# Protein levels across nine human breast cancer cell lines: SKBR3, MCF7, LCC2, HCC70, HCC1954, HCC1937, HCC1569, HCC1187 and BT549 (rows 1–271 of 6514)

Whole-cell proteomes of nine human breast cancer cell lines were compared by isobaric tagging against a common pooled reference. The lines cover the luminal (SKBR3, MCF7 and its tamoxifen-resistant derivative LCC2), basal A (HCC70, HCC1954, HCC1937, HCC1569, HCC1187) and mesenchymal-like basal B (BT549) expression subtypes. SKBR3, HCC1954 and HCC1569 carry ERBB2 (HER2) amplification.

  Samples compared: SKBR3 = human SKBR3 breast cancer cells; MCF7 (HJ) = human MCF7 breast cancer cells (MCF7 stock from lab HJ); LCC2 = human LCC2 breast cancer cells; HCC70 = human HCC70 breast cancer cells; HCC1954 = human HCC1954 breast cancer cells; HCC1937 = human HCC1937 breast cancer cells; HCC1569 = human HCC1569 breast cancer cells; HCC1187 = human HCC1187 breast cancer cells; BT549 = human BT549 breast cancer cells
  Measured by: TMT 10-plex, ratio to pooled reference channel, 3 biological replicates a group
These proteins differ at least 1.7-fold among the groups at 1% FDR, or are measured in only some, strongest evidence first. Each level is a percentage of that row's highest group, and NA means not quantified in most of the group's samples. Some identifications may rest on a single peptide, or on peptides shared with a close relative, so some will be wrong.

symbol	accession	SKBR3	MCF7 (HJ)	LCC2	HCC70	HCC1954	HCC1937	HCC1569	HCC1187	BT549
WFDC2	Q14508	2	2	6	41	4	16	100	21	8
LOXL2	Q9Y4K0	7	7	6	8	9	11	16	15	100
SBSPON	Q8IVN8	2	2	2	11	3	5	6	7	100
PDE1C	Q14123	7	6	5	7	7	11	10	23	100
GJA1	P17302	5	4	4	4	4	5	7	8	100
PLCXD3	Q63HM9	7	13	8	100	20	15	8	8	9
TMOD1	P28289	8	20	10	100	25	25	15	20	10
CALD1	Q05682	9	7	7	8	12	13	14	100	20
CPS1	P31327	100	8	16	8	9	8	11	7	8
SOD2	ENSG00000112096	10	8	7	10	9	11	17	14	100
NCAM1	P13591	6	7	6	7	9	7	9	8	100
TUBB2B	Q9BVA1	4	4	12	5	5	6	5	100	7
ACSL4	O60488	9	8	11	22	24	21	30	14	100
MUC13	Q9H3R2	4	4	3	5	5	6	100	4	8
HPGD	P15428	7	8	41	8	12	8	100	7	11
IL13RA2	Q14627	6	4	4	6	6	8	7	7	100
RAB3B	P20337	6	8	6	6	6	13	7	10	100
GLIPR1	P48060	5	6	6	10	25	18	10	16	100
BCAS1	O75363	100	15	39	9	11	10	9	9	9
CCN1	O00622	11	6	7	7	17	18	13	10	100
ALDH1A3	P47895	10	9	9	12	100	45	16	29	13
COL15A1	P39059	7	6	6	7	6	8	10	9	100
S100P	P25815	100	25	15	56	23	69	15	8	6
CAV1	Q03135	9	12	9	17	28	41	13	13	100
ELAVL2	Q12926	7	6	7	27	10	12	33	16	100
HRH1	P35367	5	4	4	8	7	13	9	6	100
IFI16	Q16666	9	10	10	100	63	24	43	14	25
TPD52	P55327	100	21	29	22	28	21	14	12	11
DHRS2	Q13268	100	9	16	9	9	9	9	9	8
DDR2	Q16832	9	8	7	9	9	10	40	11	100
TCEAL8	Q8IYN2	6	6	5	17	29	41	40	100	12
BASP1	P80723	7	39	50	10	10	26	9	16	100
NT5E	P21589	11	12	10	12	17	22	13	12	100
ANPEP	P15144	10	10	10	27	10	30	12	13	100
CXCL5	P42830	5	6	5	6	6	6	8	7	100
GPC6	Q9Y625	11	15	9	10	8	8	48	18	100
SUSD2	Q9UGT4	100	9	16	13	10	11	10	9	9
FSTL1	Q12841	9	8	8	11	14	31	16	14	100
PNMA5	Q96PV4	7	7	6	7	7	10	8	100	10
CTSF	Q9UBX1	9	17	7	9	12	15	100	10	25
GAS7	O60861	6	5	5	6	7	9	100	7	9
SLC38A2	Q96QD8	8	9	10	10	12	14	15	9	100
UGDH	O60701	12	100	12	18	14	11	14	10	14
SELENBP1	Q13228	100	28	31	37	14	16	25	14	12
DMBT1	Q9UGM3	8	9	8	100	10	16	10	9	10
CAMK4	Q16566	7	6	7	7	6	8	8	9	100
REG1A	P05451	8	7	7	7	9	9	100	8	12
ZEB1	P37275	5	5	6	6	5	7	10	8	100
KRT7	P08729	100	13	18	39	71	56	20	27	14
PLA2G2A	P14555	8	7	7	100	8	13	6	8	7
ACAA1	P09110	100	16	19	18	16	14	15	14	13
LCN2	P80188	8	8	8	32	39	100	46	15	9
MYH11	P35749	10	10	9	11	11	12	100	11	15
PPP1R1B	Q9UD71	9	10	9	10	10	10	100	9	13
EPB41L3	Q9Y2J2	18	9	9	100	9	16	9	10	10
CXCL17	Q6UXB2	5	5	6	100	24	15	6	6	5
SLPI	P03973	12	10	8	74	14	45	100	11	15
GBP6	Q6ZN66	10	10	9	100	18	17	10	10	10
CHI3L1	P36222	8	7	8	7	8	8	100	8	13
FABP5	Q01469	12	17	36	100	13	31	56	30	32
ERAP2	Q6P179	13	13	11	100	15	60	29	87	16
CRABP1	P29762	7	12	9	9	9	11	100	10	12
FABP7	O15540	5	4	4	5	6	5	100	5	10
FYB1	O15117	9	9	8	100	10	34	8	10	12
ALDH1A1	P00352	22	9	9	100	10	17	9	9	8
TNC	P24821	9	8	8	20	14	12	10	100	14
LAMB1	P07942	34	13	26	16	22	21	63	22	100
SLC16A7	O60669	8	67	8	100	10	31	8	11	9
CDCP1	Q9H5V8	13	13	13	19	24	24	16	17	100
PLEKHS1	Q5SXH7	7	12	14	19	18	10	100	7	12
SLIT2	O94813	9	12	9	11	10	13	13	12	100
HGD	Q93099	8	6	13	7	9	9	100	7	13
CA2	P00918	12	100	11	37	12	18	47	13	14
SERPINA3	P01011	12	16	16	100	17	23	40	12	16
ADD2	P35612	8	8	8	9	10	17	10	100	12
MX1	P20591	12	12	10	33	12	28	15	100	58
ALDH2	P05091	100	9	14	23	8	9	29	9	11
NRCAM	Q92823	9	100	9	16	8	9	9	12	9
S100A4	P26447	100	9	14	11	9	13	9	12	8
ACTL8	Q9H568	9	9	13	12	10	10	100	9	12
C3	P01024	10	10	9	27	11	23	100	11	18
VIL1	P09327	9	10	9	9	10	11	100	10	14
NES	P48681	9	10	14	11	11	12	100	16	15
EPHA2	P29317	13	14	10	15	30	39	16	14	100
LYPD3	O95274	100	50	45	47	26	26	23	11	9
FAR2	Q96K12	100	10	24	29	14	12	15	11	16
NPNT	Q6UXI9	7	10	7	10	10	9	100	8	12
S100A14	Q9HCY8	100	14	31	50	52	36	15	14	12
PREX1	Q8TCU6	100	26	39	14	14	13	15	13	13
MSLN	Q13421	10	10	8	100	9	37	25	11	26
NRP2	O60462	11	11	10	18	13	31	100	13	34
LAMC1	P11047	11	14	14	20	20	22	49	19	100
UAP1	Q16222	17	14	16	18	16	32	30	17	100
FBN1	P35555	11	11	10	11	12	21	15	18	100
CP	P00450	13	13	11	100	17	23	89	13	16
PROM1	O43490	8	8	7	33	8	12	9	100	12
GREB1	Q4ZG55	14	100	61	20	17	13	12	12	11
SDCBP	O00560	13	15	14	18	26	22	22	31	100
ARHGEF6	Q15052	26	7	27	13	13	12	100	15	13
NDRG1	Q92597	46	14	19	17	13	19	100	15	16
AKR1C3	P42330	13	28	10	100	15	26	12	13	13
NFATC4	Q14934	9	10	12	14	6	6	14	16	100
LACTB2	Q53H82	100	19	24	20	20	21	24	15	22
DAB2	P98082	21	10	10	20	14	14	19	22	100
IL6ST	P40189	15	13	13	16	16	23	21	19	100
CAPG	P40121	12	20	12	100	12	45	20	13	34
MUC5B	Q9HC84	13	40	32	12	12	11	100	10	15
GSTP1	P09211	15	14	27	75	18	19	89	100	45
P3H2	Q8IVL5	15	15	14	29	23	54	23	23	100
CDH2	P19022	11	11	10	13	12	13	18	40	100
EHD2	Q9NZN4	17	13	13	25	32	27	15	15	100
NNMT	P40261	12	9	10	30	25	19	17	14	100
PLIN4	Q96Q06	7	7	7	10	8	67	15	100	11
HMGN5	P82970	10	11	11	33	9	13	12	100	14
AGR2	O95994	23	100	17	52	16	18	12	12	12
SCG2	P13521	12	11	11	11	11	13	15	14	100
VIM	P08670	11	10	10	12	11	12	66	15	100
TGM2	P21980	8	13	8	11	19	100	10	14	28
GDPD3	Q7L5L3	100	22	16	12	14	18	11	11	11
OSBPL3	Q9H4L5	51	16	18	100	60	71	32	46	40
OPTN	Q96CV9	15	16	13	35	17	26	21	100	54
GLDC	P23378	100	12	18	13	12	14	13	27	45
PLXNA2	O75051	13	13	11	20	26	24	13	100	16
S100A1	P23297	5	4	6	6	7	8	100	6	12
TSPAN31	Q12999	49	100	38	29	19	27	42	10	27
MAP7D2	Q96T17	39	13	14	58	12	25	16	40	100
SH3BGRL	O75368	15	100	24	63	17	26	75	31	44
NCOA4	Q13772	10	9	10	9	14	20	17	13	100
CDKN2A	ENSG00000147889	17	14	12	45	15	53	57	55	100
CRYAB	P02511	17	13	13	15	16	17	100	64	19
SULT1E1	P49888	9	8	7	10	9	11	10	100	11
CELF2	O95319	9	8	8	9	9	11	100	9	11
CHI3L2	Q15782	11	8	9	21	12	21	100	87	27
LYN	P07948	15	33	15	100	43	49	38	26	35
FHL1	Q13642	11	23	12	14	13	21	100	23	75
STC2	O76061	11	27	17	19	16	19	16	16	100
ADIRF	Q15847	100	15	67	23	15	12	11	11	18
LDHB	P07195	54	16	17	17	18	78	68	100	63
SERPINB5	P36952	17	17	16	100	90	91	65	32	20
IGFBP7	Q16270	10	6	5	5	9	17	100	9	72
GFRA1	P56159	10	100	27	16	11	12	10	24	14
NPEPL1	Q8NDH3	16	100	36	25	29	23	23	13	15
PKP1	Q13835	14	21	21	100	14	38	29	78	14
NFIX	Q14938	8	10	12	20	11	22	31	100	29
PLIN2	Q99541	14	15	15	23	32	30	100	97	57
MAP1B	P46821	15	17	16	65	22	32	24	80	100
PGM5	Q15124	100	17	20	13	14	18	14	14	18
GCA	P28676	37	100	66	43	32	27	16	16	13
MFGE8	Q08431	10	14	12	16	15	13	100	35	19
AZGP1	P25311	19	15	16	100	25	23	72	17	19
AASS	Q9UDR5	13	12	15	13	15	16	23	100	21
TRAF3IP3	Q9Y228	7	6	6	9	10	10	100	10	14
EMILIN2	Q9BXX0	11	8	8	11	9	13	10	100	13
VSNL1	P62760	10	11	10	43	34	15	12	100	16
HEPH	Q9BQS7	8	7	8	23	9	10	9	100	9
MIEN1	Q9BRT3	35	12	13	12	100	12	74	10	14
ANXA1	P04083	18	18	16	100	62	84	35	25	73
PROM2	Q8N271	27	15	16	100	26	29	15	17	12
SYNC	Q9H7C4	13	12	11	13	11	13	19	15	100
ICAM1	P05362	13	14	14	18	18	37	77	20	100
ADGRF1	Q5T601	11	12	11	82	100	58	18	14	15
COL6A3	P12111	9	9	8	10	10	12	11	100	12
PTTG1IP	P53801	11	18	15	20	34	23	23	25	100
NCAM2	O15394	16	100	21	21	13	14	13	14	19
CD38	P28907	10	11	8	100	11	17	12	11	34
MCAM	P43121	15	13	13	22	16	17	100	58	40
MET	P08581	21	17	15	35	100	51	32	32	92
TDRD1	Q9BXT4	100	15	32	23	56	16	17	18	15
FASN	P49327	100	26	42	20	22	18	21	19	17
MALT1	Q9UDY8	21	14	17	20	24	17	22	17	100
CAPS	Q13938	29	11	10	10	13	12	100	11	14
SLC1A1	P43005	7	5	5	10	40	6	8	100	8
RAB32	Q13637	17	24	13	19	35	37	23	26	100
PKIA	P61925	100	22	12	8	8	6	5	11	22
TAGLN	Q01995	17	17	15	20	60	49	46	33	100
ZC4H2	Q9NQZ6	10	12	11	12	16	18	35	100	56
CRIM1	Q9NZV1	15	10	9	15	22	28	28	15	100
SERPINE2	P07093	12	11	11	12	11	12	19	15	100
CALML4	Q96GE6	6	5	5	7	6	9	100	6	11
GBP2	P32456	12	15	14	100	24	27	12	13	24
CLMP	Q9H6B4	8	8	8	9	8	19	13	11	100
UCHL1	P09936	15	13	12	14	12	20	17	100	84
SCIN	Q9Y6U3	100	22	31	71	15	18	15	25	14
SELENOP	P49908	18	10	14	11	20	13	41	12	100
CXCL1	P09341	7	9	8	9	8	9	12	11	100
HEATR6	Q6AI08	15	100	69	22	22	16	14	17	16
F3	P13726	10	8	8	12	50	100	14	15	8
EDIL3	O43854	16	15	12	14	16	18	15	100	67
CAVIN1	Q6NZI2	14	13	12	27	34	61	19	18	100
GSDMB	Q8TAX9	100	11	14	13	50	18	13	19	10
CFI	P05156	11	13	12	100	36	19	52	13	14
GFPT2	O94808	12	13	12	12	15	31	19	18	100
FBLN2	P98095	29	12	12	16	13	21	18	14	100
NR2F2	P24468	10	100	8	24	16	13	37	8	25
FAM114A1	Q8IWE2	12	37	20	100	40	43	52	36	87
MMP14	P50281	14	14	13	31	15	19	16	40	100
FAT1	Q14517	50	17	27	30	41	52	58	43	100
FADS2	O95864	13	10	11	34	15	19	61	100	77
A2ML1	A8K2U0	29	13	12	100	14	21	14	13	14
TRIM29	Q14134	21	11	9	16	20	100	13	15	12
COL5A2	P05997	5	5	4	5	5	5	9	8	100
PHLDB2	Q86SQ0	17	16	15	40	52	100	24	25	56
FOXP4	Q8IVH2	10	11	13	13	12	15	11	100	10
EN1	Q05925	7	6	6	6	6	11	100	6	12
TACC2	O95359	100	18	23	37	22	30	20	25	23
DECR1	Q16698	100	34	31	29	25	21	32	17	20
TSPYL5	Q86VY4	12	55	100	16	21	26	21	35	30
LAMC2	Q13753	12	13	12	64	14	100	17	19	16
ALCAM	Q13740	20	27	22	45	36	19	18	44	100
ADAM9	Q13443	16	16	16	17	31	26	34	17	100
GNB4	Q9HAV0	77	13	42	23	56	25	100	30	69
ACY3	Q96HD9	12	10	10	12	11	12	100	14	15
S100A6	P06703	100	13	21	52	22	41	19	14	29
CCN2	P29279	17	15	15	16	24	19	100	21	93
CA13	Q8N1Q1	14	10	12	64	15	21	100	15	39
C1R	ENSG00000159403	11	10	9	16	15	18	100	31	63
EVL	Q9UI08	12	100	28	16	11	11	14	27	13
AGR3	Q8TD06	10	100	13	27	12	13	12	10	13
IKBIP	Q70UQ0	15	24	29	22	30	31	49	22	100
OXCT1	P55809	16	19	28	100	18	51	31	36	35
FBP1	P09467	57	100	59	39	19	36	16	17	16
ARHGDIB	P52566	33	18	17	100	53	83	20	95	23
DDX60	Q8IY21	12	12	18	44	17	100	19	27	21
CYP4F12	Q9HCS2	8	8	8	100	23	70	11	12	8
CPQ	Q9Y646	8	8	10	10	10	11	100	9	14
ACSL5	Q9ULC5	62	15	17	100	30	64	17	56	23
CD36	P16671	12	10	11	11	11	24	100	10	15
KRT18	P05783	58	100	56	27	45	46	21	28	18
C4BPA	P04003	10	9	8	9	10	12	100	8	13
GDF15	Q99988	7	9	8	7	40	8	11	10	100
ITGB6	P18564	14	17	11	100	34	36	12	13	12
CALB2	P22676	20	19	18	100	78	60	91	27	23
CES1	P23141	11	12	12	11	100	14	16	12	11
SERPINB8	P50452	17	15	13	43	34	27	17	24	100
STEAP2	Q8NFT2	8	7	8	100	8	20	12	8	7
KRT8	P05787	60	100	62	29	44	37	20	28	17
TNFAIP8L3	Q5GJ75	18	13	14	20	16	20	15	100	19
TACSTD2	P09758	34	28	24	100	65	64	23	23	20
PLOD3	O60568	22	17	20	25	24	20	100	18	38
PLTP	P55058	100	13	18	35	11	18	16	21	73
WNK2	Q9Y3S1	24	22	19	40	32	37	18	100	18
COL9A3	Q14050	10	9	10	9	10	11	100	9	14
MAB21L4	Q08AI8	100	15	18	19	45	22	14	16	12
SACS	Q9NZJ4	19	18	16	16	19	18	24	43	100
SERPINB2	P05120	17	14	15	99	89	100	23	21	17
DOCK11	Q5JSL3	100	16	22	21	24	18	20	29	51
FOXC1	Q12948	7	9	7	19	14	10	25	100	23
PDE4D	Q08499	100	14	22	40	18	17	25	14	30
C1S	P09871	10	11	9	12	13	17	100	28	51
ENG	P17813	33	15	15	27	17	46	59	100	65
PLCG2	P16885	17	41	23	100	25	44	28	33	18
IGSF1	Q8N6C5	11	100	10	23	10	10	9	16	8
PDIA4	P13667	22	24	17	33	26	18	100	33	34
IGF2BP3	O00425	17	18	17	65	23	69	100	23	94
LTBP2	Q14767	7	11	8	14	12	20	12	100	41
MAP2K6	P52564	18	15	31	13	13	13	20	100	14
P3H3	Q8IVL6	11	11	28	11	12	11	14	10	100
TLN2	Q9Y4G6	17	23	24	24	19	23	100	39	39
KCTD12	Q96CX2	11	12	11	100	14	27	12	31	20
NCCRP1	Q6ZVX7	52	10	12	100	10	25	10	11	11
DTX3L	Q8TDB6	18	21	40	100	52	68	52	53	62
MSN	P26038	21	22	19	63	49	43	100	69	67
TGFBR2	P37173	14	15	11	20	31	24	18	22	100
MAT1A	Q00266	12	11	18	12	14	12	100	14	18
EEF1A2	Q05639	33	100	44	33	47	38	18	19	17
KIF1A	Q12756	14	32	41	15	17	17	15	100	18
HAAO	P46952	9	9	9	11	11	14	100	11	14
SLC39A14	Q15043	12	13	12	13	11	14	18	39	100
SYTL2	Q9HCH5	19	100	49	76	74	28	23	22	20
RAB27B	O00194	32	23	24	40	24	17	13	15	100
IVL	P07476	76	14	18	100	35	30	13	28	14

Many rows peak in BT549, and they are typical of a mesenchymal, claudin-low phenotype: LOXL2, gap-junction protein GJA1, caveolin-1, DDR2, collagen XV, NCAM1 and CCN1. SKBR3 has the highest levels of several luminal or amplicon-associated proteins, including BCAS1, TPD52, S100P and DHRS2. HCC1187 stands out for caldesmon and the neuronal tubulin TUBB2B.